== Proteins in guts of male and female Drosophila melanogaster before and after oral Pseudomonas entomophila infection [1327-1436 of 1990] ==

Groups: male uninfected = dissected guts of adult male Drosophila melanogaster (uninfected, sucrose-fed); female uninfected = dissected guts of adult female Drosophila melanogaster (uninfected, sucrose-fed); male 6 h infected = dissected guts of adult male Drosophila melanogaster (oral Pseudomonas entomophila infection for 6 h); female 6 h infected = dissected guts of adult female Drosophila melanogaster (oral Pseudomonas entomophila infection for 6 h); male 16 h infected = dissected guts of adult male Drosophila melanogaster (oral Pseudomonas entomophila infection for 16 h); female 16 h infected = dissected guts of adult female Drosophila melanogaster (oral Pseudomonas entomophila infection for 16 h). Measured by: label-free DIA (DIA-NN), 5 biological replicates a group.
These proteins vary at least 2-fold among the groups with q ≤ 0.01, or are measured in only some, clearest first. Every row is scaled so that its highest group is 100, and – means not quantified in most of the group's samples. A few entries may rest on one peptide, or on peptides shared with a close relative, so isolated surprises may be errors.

{"gene": "Oatp58Da", "protein_name": "Solute carrier organic anion transporter family member", "organism": "Drosophila melanogaster", "male uninfected": 55, "female uninfected": 100, "male 6 h infected": 43, "female 6 h infected": 51, "male 16 h infected": 31, "female 16 h infected": 46}
{"gene": "Hlc", "protein_name": "RNA helicase", "organism": "Drosophila melanogaster", "male uninfected": 47, "female uninfected": 50, "male 6 h infected": 52, "female 6 h infected": 80, "male 16 h infected": 79, "female 16 h infected": 100}
{"gene": "Dmel\\CG13185", "protein_name": "Midasin", "organism": "Drosophila melanogaster", "male uninfected": 43, "female uninfected": 50, "male 6 h infected": 48, "female 6 h infected": 61, "male 16 h infected": 65, "female 16 h infected": 100}
{"gene": "bocks", "protein_name": "LEM domain-containing protein Bocksbeutel", "organism": "Drosophila melanogaster", "male uninfected": 68, "female uninfected": 45, "male 6 h infected": 86, "female 6 h infected": 69, "male 16 h infected": 100, "female 16 h infected": 98}
{"gene": "Pbgs", "protein_name": "Delta-aminolevulinic acid dehydratase", "organism": "Drosophila melanogaster", "male uninfected": 51, "female uninfected": 45, "male 6 h infected": 96, "female 6 h infected": 74, "male 16 h infected": 100, "female 16 h infected": 94}
{"gene": "Dmel\\CG7582", "protein_name": "lysoplasmalogenase", "organism": "Drosophila melanogaster", "male uninfected": 54, "female uninfected": 100, "male 6 h infected": 34, "female 6 h infected": 49, "male 16 h infected": 49, "female 16 h infected": "–"}
{"gene": "Txl", "protein_name": "AT08565p", "organism": "Drosophila melanogaster", "male uninfected": 71, "female uninfected": 44, "male 6 h infected": 99, "female 6 h infected": 88, "male 16 h infected": 93, "female 16 h infected": 100}
{"gene": "ClC-c", "protein_name": "Chloride channel protein", "organism": "Drosophila melanogaster", "male uninfected": 82, "female uninfected": 100, "male 6 h infected": 63, "female 6 h infected": 78, "male 16 h infected": 39, "female 16 h infected": 46}
{"gene": "Nct", "protein_name": "Nicastrin", "organism": "Drosophila melanogaster", "male uninfected": 77, "female uninfected": 100, "male 6 h infected": 57, "female 6 h infected": 66, "male 16 h infected": 45, "female 16 h infected": 50}
{"gene": "SEC61G1/Sec61gamma", "protein_name": "Protein transport protein Sec61 gamma-1 subunit", "organism": "Drosophila melanogaster", "male uninfected": 47, "female uninfected": 72, "male 6 h infected": 53, "female 6 h infected": 100, "male 16 h infected": 25, "female 16 h infected": 55}
{"gene": "Mcm5", "protein_name": "DNA replication licensing factor Mcm5", "organism": "Drosophila melanogaster", "male uninfected": 34, "female uninfected": 55, "male 6 h infected": "–", "female 6 h infected": 66, "male 16 h infected": 79, "female 16 h infected": 100}
{"gene": "eEF5", "protein_name": "Eukaryotic translation initiation factor 5A", "organism": "Drosophila melanogaster", "male uninfected": 77, "female uninfected": 39, "male 6 h infected": 58, "female 6 h infected": 71, "male 16 h infected": 84, "female 16 h infected": 100}
{"gene": "CLIP-190", "protein_name": "Restin homolog", "organism": "Drosophila melanogaster", "male uninfected": 58, "female uninfected": 49, "male 6 h infected": 94, "female 6 h infected": 66, "male 16 h infected": 100, "female 16 h infected": 91}
{"gene": "CG3434", "protein_name": "Queuine tRNA-ribosyltransferase accessory subunit 2", "organism": "Drosophila melanogaster", "male uninfected": 41, "female uninfected": 49, "male 6 h infected": 75, "female 6 h infected": 64, "male 16 h infected": 76, "female 16 h infected": 100}
{"gene": "anon-EST:Posey214", "protein_name": "NADH dehydrogenase [ubiquinone] flavoprotein 3, mitochondrial", "organism": "Drosophila melanogaster", "male uninfected": 82, "female uninfected": 33, "male 6 h infected": 95, "female 6 h infected": 89, "male 16 h infected": 69, "female 16 h infected": 100}
{"gene": "AsnS", "protein_name": "Asparagine synthetase [glutamine-hydrolyzing]", "organism": "Drosophila melanogaster", "male uninfected": "–", "female uninfected": "–", "male 6 h infected": "–", "female 6 h infected": 42, "male 16 h infected": 56, "female 16 h infected": 100}
{"gene": "Dmel\\CG3534", "protein_name": "Xylulose kinase", "organism": "Drosophila melanogaster", "male uninfected": 41, "female uninfected": 23, "male 6 h infected": 94, "female 6 h infected": 37, "male 16 h infected": 100, "female 16 h infected": 50}
{"gene": "Oadh", "protein_name": "Probable 2-oxoadipate dehydrogenase complex component E1 homolog", "organism": "Drosophila melanogaster", "male uninfected": 49, "female uninfected": "–", "male 6 h infected": 100, "female 6 h infected": 35, "male 16 h infected": 91, "female 16 h infected": 61}
{"gene": "Tsp42Ee", "protein_name": "Tetraspanin", "organism": "Drosophila melanogaster", "male uninfected": 70, "female uninfected": 100, "male 6 h infected": 47, "female 6 h infected": 53, "male 16 h infected": 56, "female 16 h infected": 52}
{"gene": "Dmel\\CG14544", "protein_name": "tRNA (adenine(58)-N(1))-methyltransferase catalytic subunit TRMT61A", "organism": "Drosophila melanogaster", "male uninfected": 28, "female uninfected": 62, "male 6 h infected": 84, "female 6 h infected": 100, "male 16 h infected": 84, "female 16 h infected": 82}
{"gene": "jbug", "protein_name": "Jitterbug, isoform N", "organism": "Drosophila melanogaster", "male uninfected": 62, "female uninfected": 100, "male 6 h infected": 29, "female 6 h infected": 29, "male 16 h infected": 39, "female 16 h infected": 24}
{"gene": "x16", "protein_name": "Serine/arginine-rich splicing factor x16", "organism": "Drosophila melanogaster", "male uninfected": 83, "female uninfected": 100, "male 6 h infected": 54, "female 6 h infected": 61, "male 16 h infected": 50, "female 16 h infected": 60}
{"gene": "Dmel\\CG9171", "protein_name": "RE67001p", "organism": "Drosophila melanogaster", "male uninfected": 100, "female uninfected": 62, "male 6 h infected": 90, "female 6 h infected": 57, "male 16 h infected": 80, "female 16 h infected": 46}
{"gene": "Ugt49B1", "protein_name": "UDP-glucuronosyltransferase", "organism": "Drosophila melanogaster", "male uninfected": 82, "female uninfected": 100, "male 6 h infected": 80, "female 6 h infected": 42, "male 16 h infected": 76, "female 16 h infected": 42}
{"gene": "nonA", "protein_name": "Protein no-on-transient A", "organism": "Drosophila melanogaster", "male uninfected": 72, "female uninfected": 47, "male 6 h infected": 92, "female 6 h infected": 68, "male 16 h infected": 100, "female 16 h infected": 81}
{"gene": "Cht4", "protein_name": "Chitinase 4", "organism": "Drosophila melanogaster", "male uninfected": 27, "female uninfected": 25, "male 6 h infected": 23, "female 6 h infected": 30, "male 16 h infected": 37, "female 16 h infected": 100}
{"gene": "mts", "protein_name": "Serine/threonine-protein phosphatase PP2A", "organism": "Drosophila melanogaster", "male uninfected": 58, "female uninfected": 38, "male 6 h infected": 100, "female 6 h infected": 74, "male 16 h infected": 97, "female 16 h infected": 95}
{"gene": "PNUTS", "protein_name": "Phosphatase 1 nuclear targeting subunit, isoform D", "organism": "Drosophila melanogaster", "male uninfected": 53, "female uninfected": 100, "male 6 h infected": 27, "female 6 h infected": 45, "male 16 h infected": 47, "female 16 h infected": 31}
{"gene": "caz", "protein_name": "RNA-binding protein cabeza", "organism": "Drosophila melanogaster", "male uninfected": 55, "female uninfected": 100, "male 6 h infected": 45, "female 6 h infected": 48, "male 16 h infected": 37, "female 16 h infected": 37}
{"gene": "Spp", "protein_name": "SD07518p", "organism": "Drosophila melanogaster", "male uninfected": 72, "female uninfected": 100, "male 6 h infected": 57, "female 6 h infected": 68, "male 16 h infected": 36, "female 16 h infected": 61}
{"gene": "Atg9", "protein_name": "Autophagy-related protein 9", "organism": "Drosophila melanogaster", "male uninfected": 50, "female uninfected": 100, "male 6 h infected": 48, "female 6 h infected": 47, "male 16 h infected": 69, "female 16 h infected": 53}
{"gene": "EG:100G10.1", "protein_name": "EG:100G10.1 protein", "organism": "Drosophila melanogaster", "male uninfected": 94, "female uninfected": 100, "male 6 h infected": 59, "female 6 h infected": 48, "male 16 h infected": 69, "female 16 h infected": 55}
{"gene": "BcDNA:GH18955", "protein_name": "GH18955p", "organism": "Drosophila melanogaster", "male uninfected": 100, "female uninfected": 62, "male 6 h infected": 62, "female 6 h infected": 42, "male 16 h infected": 44, "female 16 h infected": 34}
{"gene": "Dmel\\CG15784", "protein_name": "IP13321p", "organism": "Drosophila melanogaster", "male uninfected": 50, "female uninfected": 47, "male 6 h infected": 48, "female 6 h infected": 81, "male 16 h infected": 73, "female 16 h infected": 100}
{"gene": "RnrL", "protein_name": "Ribonucleoside-diphosphate reductase large subunit", "organism": "Drosophila melanogaster", "male uninfected": "–", "female uninfected": 95, "male 6 h infected": 34, "female 6 h infected": 59, "male 16 h infected": 60, "female 16 h infected": 100}
{"gene": "Dmel\\CG8726", "protein_name": "PX domain-containing protein kinase-like protein", "organism": "Drosophila melanogaster", "male uninfected": 73, "female uninfected": 100, "male 6 h infected": 58, "female 6 h infected": 58, "male 16 h infected": 36, "female 16 h infected": 55}
{"gene": "Vps29", "protein_name": "Vacuolar protein sorting-associated protein 29", "organism": "Drosophila melanogaster", "male uninfected": 71, "female uninfected": 47, "male 6 h infected": 100, "female 6 h infected": 88, "male 16 h infected": 100, "female 16 h infected": 97}
{"gene": "PGRP-SC2", "protein_name": "Peptidoglycan-recognition protein SC2", "organism": "Drosophila melanogaster", "male uninfected": 47, "female uninfected": 100, "male 6 h infected": "–", "female 6 h infected": 39, "male 16 h infected": "–", "female 16 h infected": 38}
{"gene": "CG14286", "protein_name": "UPF0488 protein CG14286", "organism": "Drosophila melanogaster", "male uninfected": 79, "female uninfected": 88, "male 6 h infected": 46, "female 6 h infected": 100, "male 16 h infected": 57, "female 16 h infected": 82}
{"gene": "PGS1", "protein_name": "CDP-diacylglycerol--glycerol-3-phosphate 3-phosphatidyltransferase", "organism": "Drosophila melanogaster", "male uninfected": 71, "female uninfected": 42, "male 6 h infected": 81, "female 6 h infected": 69, "male 16 h infected": 98, "female 16 h infected": 100}
{"gene": "Dmel\\CG2310", "protein_name": "RE06389p", "organism": "Drosophila melanogaster", "male uninfected": 60, "female uninfected": 100, "male 6 h infected": 48, "female 6 h infected": 53, "male 16 h infected": 36, "female 16 h infected": 45}
{"gene": "lectin-46Cb", "protein_name": "AT03573p", "organism": "Drosophila melanogaster", "male uninfected": 100, "female uninfected": "–", "male 6 h infected": 25, "female 6 h infected": "–", "male 16 h infected": "–", "female 16 h infected": "–"}
{"gene": "Ag5r", "protein_name": "Antigen 5-related, isoform A", "organism": "Drosophila melanogaster", "male uninfected": 37, "female uninfected": 40, "male 6 h infected": "–", "female 6 h infected": 100, "male 16 h infected": "–", "female 16 h infected": 83}
{"gene": "Larp4B", "protein_name": "La-related protein Larp4B", "organism": "Drosophila melanogaster", "male uninfected": 37, "female uninfected": 74, "male 6 h infected": 82, "female 6 h infected": 59, "male 16 h infected": 94, "female 16 h infected": 100}
{"gene": "metK", "protein_name": "S-adenosylmethionine synthase", "organism": "Pseudomonas entomophila", "male uninfected": "–", "female uninfected": "–", "male 6 h infected": 34, "female 6 h infected": 100, "male 16 h infected": 26, "female 16 h infected": 40}
{"gene": "Dmel\\CG9399", "protein_name": "Mitochondrial pyruvate carrier", "organism": "Drosophila melanogaster", "male uninfected": 82, "female uninfected": 100, "male 6 h infected": 56, "female 6 h infected": 70, "male 16 h infected": 46, "female 16 h infected": 48}
{"gene": "CG14621", "protein_name": "Solute carrier family 35 member E1 homolog", "organism": "Drosophila melanogaster", "male uninfected": 38, "female uninfected": 100, "male 6 h infected": 43, "female 6 h infected": 63, "male 16 h infected": 26, "female 16 h infected": 33}
{"gene": "Cyp4e2", "protein_name": "Cytochrome P450 4e2", "organism": "Drosophila melanogaster", "male uninfected": 61, "female uninfected": 39, "male 6 h infected": 100, "female 6 h infected": 62, "male 16 h infected": 86, "female 16 h infected": 64}
{"gene": "EG:171E4.4", "protein_name": "GEO08311p1", "organism": "Drosophila melanogaster", "male uninfected": 38, "female uninfected": 100, "male 6 h infected": 31, "female 6 h infected": 64, "male 16 h infected": "–", "female 16 h infected": 51}
{"gene": "eIF3m", "protein_name": "Eukaryotic translation initiation factor 3 subunit M", "organism": "Drosophila melanogaster", "male uninfected": 50, "female uninfected": 42, "male 6 h infected": 67, "female 6 h infected": 68, "male 16 h infected": 64, "female 16 h infected": 100}
{"gene": "lark", "protein_name": "RNA-binding protein lark", "organism": "Drosophila melanogaster", "male uninfected": 70, "female uninfected": 46, "male 6 h infected": 100, "female 6 h infected": 75, "male 16 h infected": 93, "female 16 h infected": 95}
{"gene": "mRpS10", "protein_name": "Small ribosomal subunit protein uS10m", "organism": "Drosophila melanogaster", "male uninfected": 70, "female uninfected": 100, "male 6 h infected": 58, "female 6 h infected": 76, "male 16 h infected": 49, "female 16 h infected": 57}
{"gene": "MSBP", "protein_name": "LD12946p", "organism": "Drosophila melanogaster", "male uninfected": 62, "female uninfected": 50, "male 6 h infected": 86, "female 6 h infected": 83, "male 16 h infected": 79, "female 16 h infected": 100}
{"gene": "CG12466", "protein_name": "MIP01391p", "organism": "Drosophila melanogaster", "male uninfected": 67, "female uninfected": 100, "male 6 h infected": 48, "female 6 h infected": 93, "male 16 h infected": 48, "female 16 h infected": 94}
{"gene": "RpL27A", "protein_name": "Large ribosomal subunit protein uL15", "organism": "Drosophila melanogaster", "male uninfected": 72, "female uninfected": 100, "male 6 h infected": 44, "female 6 h infected": 67, "male 16 h infected": 45, "female 16 h infected": 63}
{"gene": "Spn42Dd", "protein_name": "Serine protease inhibitor 42Dd", "organism": "Drosophila melanogaster", "male uninfected": 83, "female uninfected": 55, "male 6 h infected": 82, "female 6 h infected": 41, "male 16 h infected": 96, "female 16 h infected": 100}
{"gene": "cdi", "protein_name": "Center divider, isoform A", "organism": "Drosophila melanogaster", "male uninfected": 68, "female uninfected": 100, "male 6 h infected": 47, "female 6 h infected": 47, "male 16 h infected": 21, "female 16 h infected": 24}
{"gene": "Adf1", "protein_name": "Transcription factor Adf-1", "organism": "Drosophila melanogaster", "male uninfected": 67, "female uninfected": 100, "male 6 h infected": 39, "female 6 h infected": 53, "male 16 h infected": 39, "female 16 h infected": "–"}
{"gene": "Tap42", "protein_name": "LD07294p", "organism": "Drosophila melanogaster", "male uninfected": 65, "female uninfected": 46, "male 6 h infected": 100, "female 6 h infected": 67, "male 16 h infected": 90, "female 16 h infected": 80}
{"gene": "ArfGAP3", "protein_name": "ADP-ribosylation factor GTPase activating protein 3, isoform H", "organism": "Drosophila melanogaster", "male uninfected": 70, "female uninfected": 47, "male 6 h infected": 99, "female 6 h infected": 81, "male 16 h infected": 98, "female 16 h infected": 100}
{"gene": "Cdk5", "protein_name": "Cyclin-dependent kinase 5 homolog", "organism": "Drosophila melanogaster", "male uninfected": 75, "female uninfected": 46, "male 6 h infected": 87, "female 6 h infected": 60, "male 16 h infected": 100, "female 16 h infected": 76}
{"gene": "Cyp9b1", "protein_name": "Cytochrome P450 9b1", "organism": "Drosophila melanogaster", "male uninfected": 51, "female uninfected": 43, "male 6 h infected": 86, "female 6 h infected": 60, "male 16 h infected": 100, "female 16 h infected": 74}
{"gene": "Prx2540-2", "protein_name": "Peroxiredoxin 2540-2", "organism": "Drosophila melanogaster", "male uninfected": "–", "female uninfected": "–", "male 6 h infected": 86, "female 6 h infected": 48, "male 16 h infected": 100, "female 16 h infected": 57}
{"gene": "Bdbt", "protein_name": "Protein Bride of doubletime", "organism": "Drosophila melanogaster", "male uninfected": 55, "female uninfected": 100, "male 6 h infected": 40, "female 6 h infected": 36, "male 16 h infected": 45, "female 16 h infected": 37}
{"gene": "klar", "protein_name": "Klarsicht protein", "organism": "Drosophila melanogaster", "male uninfected": 100, "female uninfected": 81, "male 6 h infected": 40, "female 6 h infected": 42, "male 16 h infected": 36, "female 16 h infected": 31}
{"gene": "Ar7", "protein_name": "FI19917p1", "organism": "Drosophila melanogaster", "male uninfected": 47, "female uninfected": 26, "male 6 h infected": 100, "female 6 h infected": 42, "male 16 h infected": 63, "female 16 h infected": 44}
{"gene": "NdufAF4", "protein_name": "NADH dehydrogenase [ubiquinone] 1 alpha subcomplex assembly factor 4", "organism": "Drosophila melanogaster", "male uninfected": 73, "female uninfected": 46, "male 6 h infected": 83, "female 6 h infected": 82, "male 16 h infected": 100, "female 16 h infected": 92}
{"gene": "Dmel\\CG3040", "protein_name": "GM01152p", "organism": "Drosophila melanogaster", "male uninfected": 62, "female uninfected": 47, "male 6 h infected": 81, "female 6 h infected": 55, "male 16 h infected": 100, "female 16 h infected": 96}
{"gene": "Nepl15", "protein_name": "FI07649p", "organism": "Drosophila melanogaster", "male uninfected": 100, "female uninfected": 49, "male 6 h infected": 99, "female 6 h infected": 68, "male 16 h infected": 82, "female 16 h infected": 78}
{"gene": "Dmel\\CG9667", "protein_name": "RE31520p", "organism": "Drosophila melanogaster", "male uninfected": 83, "female uninfected": 100, "male 6 h infected": 48, "female 6 h infected": 51, "male 16 h infected": 56, "female 16 h infected": 44}
{"gene": "Dmel\\CG8372", "protein_name": "LP11186p", "organism": "Drosophila melanogaster", "male uninfected": 100, "female uninfected": 97, "male 6 h infected": 64, "female 6 h infected": 64, "male 16 h infected": 38, "female 16 h infected": 46}
{"gene": "CG31367", "protein_name": "Uncharacterized protein, isoform C", "organism": "Drosophila melanogaster", "male uninfected": 68, "female uninfected": 100, "male 6 h infected": 48, "female 6 h infected": 49, "male 16 h infected": 53, "female 16 h infected": 48}
{"gene": "Q9VA71", "protein_name": "FI19924p1", "organism": "Drosophila melanogaster", "male uninfected": 64, "female uninfected": 100, "male 6 h infected": 53, "female 6 h infected": 48, "male 16 h infected": 51, "female 16 h infected": 44}
{"gene": "mRpL33", "protein_name": "Large ribosomal subunit protein bL33m", "organism": "Drosophila melanogaster", "male uninfected": 92, "female uninfected": 100, "male 6 h infected": 67, "female 6 h infected": 73, "male 16 h infected": 40, "female 16 h infected": 48}
{"gene": "Dmel\\CG7881", "protein_name": "Putative inorganic phosphate cotransporter", "organism": "Drosophila melanogaster", "male uninfected": 65, "female uninfected": 100, "male 6 h infected": 50, "female 6 h infected": 56, "male 16 h infected": 31, "female 16 h infected": 37}
{"gene": "Cyp305a1", "protein_name": "Probable cytochrome P450 305a1", "organism": "Drosophila melanogaster", "male uninfected": "–", "female uninfected": 33, "male 6 h infected": "–", "female 6 h infected": 47, "male 16 h infected": 71, "female 16 h infected": 100}
{"gene": "Prp16", "protein_name": "RNA helicase", "organism": "Drosophila melanogaster", "male uninfected": 79, "female uninfected": 100, "male 6 h infected": 44, "female 6 h infected": 50, "male 16 h infected": 39, "female 16 h infected": 38}
{"gene": "l(2)efl", "protein_name": "Protein lethal(2)essential for life", "organism": "Drosophila melanogaster", "male uninfected": 49, "female uninfected": 42, "male 6 h infected": 54, "female 6 h infected": 78, "male 16 h infected": 66, "female 16 h infected": 100}
{"gene": "Nca", "protein_name": "Neurocalcin homolog", "organism": "Drosophila melanogaster", "male uninfected": 81, "female uninfected": 100, "male 6 h infected": 49, "female 6 h infected": 58, "male 16 h infected": 56, "female 16 h infected": 26}
{"gene": "CG8202", "protein_name": "VPS35 endosomal protein sorting factor-like", "organism": "Drosophila melanogaster", "male uninfected": 53, "female uninfected": 100, "male 6 h infected": 64, "female 6 h infected": 44, "male 16 h infected": 56, "female 16 h infected": 46}
{"gene": "RIOK2", "protein_name": "Non-specific serine/threonine protein kinase", "organism": "Drosophila melanogaster", "male uninfected": 68, "female uninfected": 98, "male 6 h infected": 32, "female 6 h infected": 82, "male 16 h infected": 100, "female 16 h infected": 85}
{"gene": "Fitm2", "protein_name": "Acyl-coenzyme A diphosphatase FITM2", "organism": "Drosophila melanogaster", "male uninfected": 55, "female uninfected": 100, "male 6 h infected": 55, "female 6 h infected": 65, "male 16 h infected": 50, "female 16 h infected": 52}
{"gene": "ProRS-m", "protein_name": "Proline--tRNA ligase", "organism": "Drosophila melanogaster", "male uninfected": "–", "female uninfected": 31, "male 6 h infected": 100, "female 6 h infected": 67, "male 16 h infected": 98, "female 16 h infected": 98}
{"gene": "brun", "protein_name": "Protein brunelleschi", "organism": "Drosophila melanogaster", "male uninfected": 33, "female uninfected": "–", "male 6 h infected": 69, "female 6 h infected": 69, "male 16 h infected": 100, "female 16 h infected": 51}
{"gene": "car", "protein_name": "Vacuolar protein sorting-associated protein 33A", "organism": "Drosophila melanogaster", "male uninfected": 55, "female uninfected": 39, "male 6 h infected": 74, "female 6 h infected": 55, "male 16 h infected": 100, "female 16 h infected": 92}
{"gene": "Ctl2", "protein_name": "Choline transporter-like 2", "organism": "Drosophila melanogaster", "male uninfected": 78, "female uninfected": 100, "male 6 h infected": 47, "female 6 h infected": 65, "male 16 h infected": 39, "female 16 h infected": 46}
{"gene": "Ugt37A1", "protein_name": "UDP-glycosyltransferase family 37 member A1", "organism": "Drosophila melanogaster", "male uninfected": 44, "female uninfected": 63, "male 6 h infected": 56, "female 6 h infected": 100, "male 16 h infected": 45, "female 16 h infected": 68}
{"gene": "Nuak", "protein_name": "Nuak1 ortholog, isoform M", "organism": "Drosophila melanogaster", "male uninfected": 64, "female uninfected": 50, "male 6 h infected": 91, "female 6 h infected": 67, "male 16 h infected": 100, "female 16 h infected": 89}
{"gene": "bsf", "protein_name": "Bicoid stability factor", "organism": "Drosophila melanogaster", "male uninfected": 69, "female uninfected": 46, "male 6 h infected": 91, "female 6 h infected": 95, "male 16 h infected": 74, "female 16 h infected": 100}
{"gene": "CG11583", "protein_name": "Ribosome biogenesis protein BRX1 homolog", "organism": "Drosophila melanogaster", "male uninfected": 63, "female uninfected": 85, "male 6 h infected": 50, "female 6 h infected": 78, "male 16 h infected": 66, "female 16 h infected": 100}
{"gene": "Dmel\\CG17999", "protein_name": "GH16244p", "organism": "Drosophila melanogaster", "male uninfected": 98, "female uninfected": 35, "male 6 h infected": 100, "female 6 h infected": "–", "male 16 h infected": 91, "female 16 h infected": 59}
{"gene": "AQP", "protein_name": "Aquaporin", "organism": "Drosophila melanogaster", "male uninfected": 95, "female uninfected": 100, "male 6 h infected": 76, "female 6 h infected": 71, "male 16 h infected": 75, "female 16 h infected": 42}
{"gene": "Lamtor2", "protein_name": "Ragulator complex protein LAMTOR2 homolog", "organism": "Drosophila melanogaster", "male uninfected": 70, "female uninfected": 100, "male 6 h infected": 39, "female 6 h infected": 51, "male 16 h infected": "–", "female 16 h infected": 28}
{"gene": "Cdk7", "protein_name": "Cyclin-dependent kinase 7", "organism": "Drosophila melanogaster", "male uninfected": "–", "female uninfected": "–", "male 6 h infected": 71, "female 6 h infected": 40, "male 16 h infected": 100, "female 16 h infected": 94}
{"gene": "Traf-like", "protein_name": "RE66324p", "organism": "Drosophila melanogaster", "male uninfected": 80, "female uninfected": 48, "male 6 h infected": 100, "female 6 h infected": 78, "male 16 h infected": 84, "female 16 h infected": 81}
{"gene": "rpsI", "protein_name": "Small ribosomal subunit protein uS9", "organism": "Pseudomonas entomophila", "male uninfected": "–", "female uninfected": "–", "male 6 h infected": 66, "female 6 h infected": 100, "male 16 h infected": 58, "female 16 h infected": 65}
{"gene": "Dmel\\CG17097", "protein_name": "AB hydrolase-1 domain-containing protein", "organism": "Drosophila melanogaster", "male uninfected": 100, "female uninfected": "–", "male 6 h infected": 37, "female 6 h infected": "–", "male 16 h infected": 30, "female 16 h infected": "–"}
{"gene": "p24-1", "protein_name": "P24-related-1, isoform A", "organism": "Drosophila melanogaster", "male uninfected": 51, "female uninfected": 50, "male 6 h infected": 83, "female 6 h infected": 57, "male 16 h infected": 94, "female 16 h infected": 100}
{"gene": "Dmel\\CG12910", "protein_name": "Glycosyltransferase family 92 protein", "organism": "Drosophila melanogaster", "male uninfected": 73, "female uninfected": 100, "male 6 h infected": 65, "female 6 h infected": 80, "male 16 h infected": 42, "female 16 h infected": 58}
{"gene": "rplO", "protein_name": "Large ribosomal subunit protein uL15", "organism": "Pseudomonas entomophila", "male uninfected": "–", "female uninfected": "–", "male 6 h infected": 57, "female 6 h infected": 100, "male 16 h infected": 48, "female 16 h infected": 59}
{"gene": "Dmel\\CG3746", "protein_name": "GEO07911p1", "organism": "Drosophila melanogaster", "male uninfected": 35, "female uninfected": 48, "male 6 h infected": 90, "female 6 h infected": 46, "male 16 h infected": 100, "female 16 h infected": 81}
{"gene": "CG16760", "protein_name": "Purine nucleoside phosphorylase", "organism": "Drosophila melanogaster", "male uninfected": 52, "female uninfected": "–", "male 6 h infected": 100, "female 6 h infected": 47, "male 16 h infected": 91, "female 16 h infected": 40}
{"gene": "Dmel\\CG17883", "protein_name": "RE60063p", "organism": "Drosophila melanogaster", "male uninfected": "–", "female uninfected": 37, "male 6 h infected": 80, "female 6 h infected": 35, "male 16 h infected": 100, "female 16 h infected": 70}
{"gene": "Dmel\\CG6833", "protein_name": "RNA exonuclease 4", "organism": "Drosophila melanogaster", "male uninfected": 42, "female uninfected": 33, "male 6 h infected": 53, "female 6 h infected": 59, "male 16 h infected": 60, "female 16 h infected": 100}
{"gene": "Pdk1", "protein_name": "3-phosphoinositide-dependent protein kinase 1", "organism": "Drosophila melanogaster", "male uninfected": 50, "female uninfected": 100, "male 6 h infected": 53, "female 6 h infected": 77, "male 16 h infected": 31, "female 16 h infected": 52}
{"gene": "Dmel\\CG12608", "protein_name": "LD30439p", "organism": "Drosophila melanogaster", "male uninfected": 44, "female uninfected": 69, "male 6 h infected": 56, "female 6 h infected": 60, "male 16 h infected": 74, "female 16 h infected": 100}
{"gene": "GstE12", "protein_name": "Glutathione S transferase E12, isoform A", "organism": "Drosophila melanogaster", "male uninfected": 50, "female uninfected": 40, "male 6 h infected": 83, "female 6 h infected": 51, "male 16 h infected": 100, "female 16 h infected": 65}
{"gene": "CG11837", "protein_name": "Probable dimethyladenosine transferase", "organism": "Drosophila melanogaster", "male uninfected": 43, "female uninfected": 62, "male 6 h infected": 44, "female 6 h infected": 72, "male 16 h infected": 92, "female 16 h infected": 100}
{"gene": "Sirt2", "protein_name": "NAD-dependent protein deacetylase Sirt2", "organism": "Drosophila melanogaster", "male uninfected": 71, "female uninfected": 35, "male 6 h infected": 74, "female 6 h infected": 56, "male 16 h infected": 100, "female 16 h infected": 88}
{"gene": "Dmel\\CG12499", "protein_name": "Nucleolar pre-ribosomal-associated protein 1", "organism": "Drosophila melanogaster", "male uninfected": 49, "female uninfected": 70, "male 6 h infected": 54, "female 6 h infected": 70, "male 16 h infected": 70, "female 16 h infected": 100}